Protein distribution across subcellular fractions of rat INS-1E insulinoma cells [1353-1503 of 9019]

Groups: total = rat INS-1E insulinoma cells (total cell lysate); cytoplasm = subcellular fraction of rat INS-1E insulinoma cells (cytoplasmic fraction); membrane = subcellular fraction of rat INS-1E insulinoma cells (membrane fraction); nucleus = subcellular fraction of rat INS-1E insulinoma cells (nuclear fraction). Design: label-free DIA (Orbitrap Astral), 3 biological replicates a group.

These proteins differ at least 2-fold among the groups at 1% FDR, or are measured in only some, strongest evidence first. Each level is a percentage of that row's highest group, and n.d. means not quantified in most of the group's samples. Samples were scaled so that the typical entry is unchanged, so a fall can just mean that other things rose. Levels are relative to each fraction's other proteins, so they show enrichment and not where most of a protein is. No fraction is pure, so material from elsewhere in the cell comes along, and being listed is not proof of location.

gene	protein	total	cytoplasm	membrane	nucleus
Pls3	Plastin-3	37	100	3	36
Fbxl15	F-box/LRR-repeat protein 15	39	100	3	4
Cdk11b	Cyclin-dependent kinase 11B	20	3	20	100
Snrpa	U1 small nuclear ribonucleoprotein A	22	4	24	100
Syne2	Nesprin-2	12	4	10	100
Oscp1	Protein OSCP1	38	100	2	7
Ly6h	DNA topoisomerase I mitochondrial	8	2	6	100
Abat	4-aminobutyrate aminotransferase, mitochondrial	78	2	100	25
Epb41	Protein 4.1	11	4	11	100
Bms1	BMS1 ribosome biogenesis factor	11	2	15	100
Zfp41	Zinc finger protein 41	13	2	19	100
Stk4	non-specific serine/threonine protein kinase	29	100	3	6
Inpp5f	Inositol polyphosphate-5-phosphatase F	29	100	3	5
Anks1a	Ankyrin repeat and SAM domain-containing protein 1A	40	100	3	8
Kif5b	Kinesin-1 heavy chain	25	100	4	14
Hspa4	Heat shock 70 kDa protein 4	33	100	6	4
Cab39	Calcium binding protein 39	41	100	4	4
Hpf1	Histone PARylation factor 1	32	100	4	3
Ercc6l	DNA excision repair protein ERCC-6-like	33	100	3	8
Dhx16	Pre-mRNA-splicing factor ATP-dependent RNA helicase DHX16	30	3	72	100
Mgat2	Alpha-1,6-mannosyl-glycoprotein 2-beta-N-acetylglucosaminyltransferase	46	4	100	72
Os9	Protein OS-9	49	4	100	94
Ints14	Integrator complex subunit 14	18	3	25	100
Rtn4	Reticulon-4	49	2	100	17
Sun1	Sad1 and UNC84 domain containing 1	13	n.d.	4	100
Osbpl8	Oxysterol-binding protein	40	2	96	100
Arhgef1	Rho guanine nucleotide exchange factor 1	36	100	3	8
Zfp592	Zinc finger protein 592	12	4	13	100
Ints2	BRCA1 interacting helicase 1	18	4	38	100
Psma4	Proteasome subunit alpha type-4	38	100	8	3
Igf2	Insulin-like growth factor 2	44	3	100	99
Bphl	Biphenyl hydrolase like	34	1	100	9
Sympk	Symplekin scaffold protein	12	3	17	100
Cux1	Homeobox protein cut-like	30	5	100	26
Gne	Bifunctional UDP-N-acetylglucosamine 2-epimerase/N-acetylmannosamine kinase	29	100	3	3
Riox1	Ribosomal oxygenase 1	9	n.d.	3	100
Txndc9	Thioredoxin domain-containing protein 9	34	100	3	4
Psma1	Proteasome subunit alpha type-1	34	100	8	3
Rnf114	E3 ubiquitin-protein ligase RNF114	45	100	3	5
Tbrg4	FAST kinase domain-containing protein 4	38	1	100	19
Xab2	Pre-mRNA-splicing factor SYF1	21	4	36	100
Psma6	Proteasome subunit alpha type-6	32	100	8	3
Iws1	Interacts with SUPT6H, CTD assembly factor 1	17	4	24	100
Tgfbi	Transforming growth factor-beta-induced protein ig-h3	30	3	44	100
Utp20	UTP20 small subunit processome component	6	n.d.	4	100
Ywhaz	14-3-3 protein zeta/delta	28	100	3	7
Nceh1	Neutral cholesterol ester hydrolase 1	63	2	100	29
Mt-nd2	NADH-ubiquinone oxidoreductase chain 2	12	2	15	100
Wdr54	WD repeat domain 54	23	100	2	4
Hagh	Hydroxyacylglutathione hydrolase, mitochondrial	37	100	11	3
Chmp4b	Charged multivesicular body protein 4B	29	100	2	2
Nop58	Nucleolar protein 58	9	4	26	100
Tm9sf2	Transmembrane 9 superfamily member 2	32	2	100	17
Tead1	TEA domain transcription factor 1	19	3	32	100
Rbm15	RNA binding motif protein 15	21	4	35	100
Prkcsh	Glucosidase 2 subunit beta	39	2	100	15
Stt3a	Dolichyl-diphosphooligosaccharide--protein glycosyltransferase subunit STT3A	41	1	100	43
Ergic1	Endoplasmic reticulum-Golgi intermediate compartment protein	46	2	100	49
Kif3a	Kinesin-like protein	29	100	5	8
Rpf2	Ribosome production factor 2 homolog	15	3	9	100
Med17	Mediator of RNA polymerase II transcription subunit 17	44	5	100	92
Rwdd1	RWD domain-containing protein 1	28	100	7	2
Tor1b	Torsin	45	3	100	43
Vat1l	Vesicle amine transport 1-like	37	100	2	2
Zmat2	histidine--tRNA ligase	31	2	100	24
Glrx2	Glutaredoxin-2, mitochondrial	41	2	100	15
Sh3bp1	SH3 domain-binding protein 1	31	100	4	7
Recql	ATP-dependent DNA helicase	33	3	100	14
Wipf2	WAS/WASL interacting protein family, member 2	16	100	2	n.d.
Ptprn2	Receptor-type tyrosine-protein phosphatase N2	40	3	100	56
Srcin1	SRC kinase signaling inhibitor 1	9	5	6	100
Pgghg	Protein-glucosylgalactosylhydroxylysine glucosidase	35	100	5	2
Plekha7	Pleckstrin homology domain containing A7	7	6	2	100
Pcyt1a	Choline-phosphate cytidylyltransferase A	43	100	3	5
Man2b1	Alpha-mannosidase	45	3	100	25
Cdc40	Pre-mRNA-processing factor 17	15	3	10	100
Zdhhc13	Palmitoyltransferase	30	1	100	45
Arhgap18	Rho GTPase-activating protein 18	29	100	3	5
Unc45a	Protein unc-45 homolog A	32	100	4	14
Ubxn4	UBX domain-containing protein 4	33	4	100	14
Lig3	DNA ligase	31	2	100	18
Arl6ip1	ADP-ribosylation factor like GTPase 6 interacting protein 1	42	3	100	6
C1h11orf98	Similar to human chromosome 11 open reading frame 98	12	3	16	100
Armt1	Damage-control phosphatase ARMT1	45	100	1	4
Pak1	Serine/threonine-protein kinase PAK 1	30	100	3	5
Ifi47	Interferon gamma inducible protein 47	38	100	3	5
Hyou1	Hypoxia up-regulated protein 1	49	2	100	45
Cops5	COP9 signalosome complex subunit 5	41	100	7	4
Lpin1	phosphatidate phosphatase	25	100	5	5
Golm2	Protein GOLM2	51	3	100	32
Mrpl44	Large ribosomal subunit protein mL44	41	2	100	40
Nop16	Nucleolar protein 16	11	3	9	100
Farsa	Phenylalanine--tRNA ligase alpha subunit	40	100	19	4
Tomm70	Mitochondrial import receptor subunit TOM70	42	4	100	77
Pbk	PDZ binding kinase	36	100	n.d.	3
Kifap3	Kinesin-associated protein 3	27	100	4	6
Slc35g2	Solute carrier family 35 member G2	45	3	100	68
Sipa1l1	Signal-induced proliferation-associated 1 like 1	7	4	3	100
Hells	Proliferation-associated SNF2-like protein	13	3	16	100
Usp9x	ubiquitinyl hydrolase 1	38	100	4	13
Ppp1r14b	Protein phosphatase 1 regulatory subunit 14	17	100	<1	<1
Lpp	Lipoma-preferred partner homolog	42	100	3	10
Gpatch8	G patch domain containing 8	6	n.d.	3	100
Nusap1	Nucleolar and spindle associated protein 1	6	4	4	100
Kat7	Histone acetyltransferase	16	4	34	100
Gclm	Glutamate--cysteine ligase regulatory subunit	31	100	n.d.	1
Atp2b2	Calcium-transporting ATPase	34	4	50	100
Cul3	Cullin-3	31	100	5	6
Erlec1	Endoplasmic reticulum lectin	47	3	100	55
Rbm28	RNA binding motif protein 28	11	2	15	100
Afg3l2	AFG3 like matrix AAA peptidase subunit 2	38	3	100	20
Nucks1	Nuclear ubiquitous casein and cyclin-dependent kinase substrate 1	47	100	12	3
Zfp385a	Zinc finger protein 385A	41	4	100	43
Unc119b	Malectin	28	100	3	14
Eif5a	Eukaryotic translation initiation factor 5A-1	29	100	5	2
Syne1	Spectrin repeat containing nuclear envelope protein 1	12	5	9	100
Enah	Protein enabled homolog	24	100	5	3
Qars1	Glutamine--tRNA ligase	39	100	15	4
Ccdc88a	Coiled coil domain containing 88A	31	100	5	24
Fam3c	Protein FAM3C	47	3	100	18
Synj2bp	Synaptojanin-2-binding protein	31	1	56	100
Cyb5a	Cytochrome b5	41	1	100	21
Nfasc	Neurofascin	29	3	36	100
Asb7	Ankyrin repeat and SOCS box-containing 7	9	4	12	100
Cbx1	Chromobox 1	7	6	4	100
Nsd2	Nuclear receptor binding SET domain protein 2	13	3	16	100
Atp2b3	Calcium-transporting ATPase	39	3	53	100
Maoa	Amine oxidase	36	2	100	55
Tbce	Tubulin-specific chaperone E	31	100	2	2
Gprc5c	G-protein coupled receptor family C group 5 member C	26	3	35	100
Cse1l	Exportin-2	38	100	4	5
Niban2	Protein Niban 2	37	100	9	4
Pop4	Ribonuclease P protein subunit p29	11	7	5	100
Huwe1	HECT-type E3 ubiquitin transferase	41	100	8	4
Ran	GTP-binding nuclear protein Ran	30	100	3	16
Rap1a	Ras-related protein Rap-1A	100	4	96	94
Macrod1	Mono-ADP ribosylhydrolase 1	53	4	100	15
Pdcd10	Programmed cell death protein 10	35	100	6	4
Lmtk2	Serine/threonine-protein kinase LMTK2	23	4	34	100
Akr1c12	Aldo-keto reductase family 1, member C12	27	100	3	2
Pbdc1	Polysaccharide biosynthesis domain containing 1	35	100	3	5
Knop1	Lysine-rich nucleolar protein 1	12	3	19	100
Papola	Poly(A) polymerase	41	100	12	5
Znf865	Zinc finger protein 865	9	5	4	100
Dido1	Death-inducer obliterator 1	33	4	100	25
Pcyox1l	Pcyox1l protein	58	3	100	20
Hnrnpa3	Heterogeneous nuclear ribonucleoprotein A3	23	3	14	100
Fundc2	FUN14 domain-containing protein 2	48	3	100	18
Gnai2	Guanine nucleotide-binding protein G(i) subunit alpha-2	23	4	56	100
Pax6	Paired box protein Pax-6	25	4	39	100
Srrt	Arsenite-resistance protein 2	14	4	17	100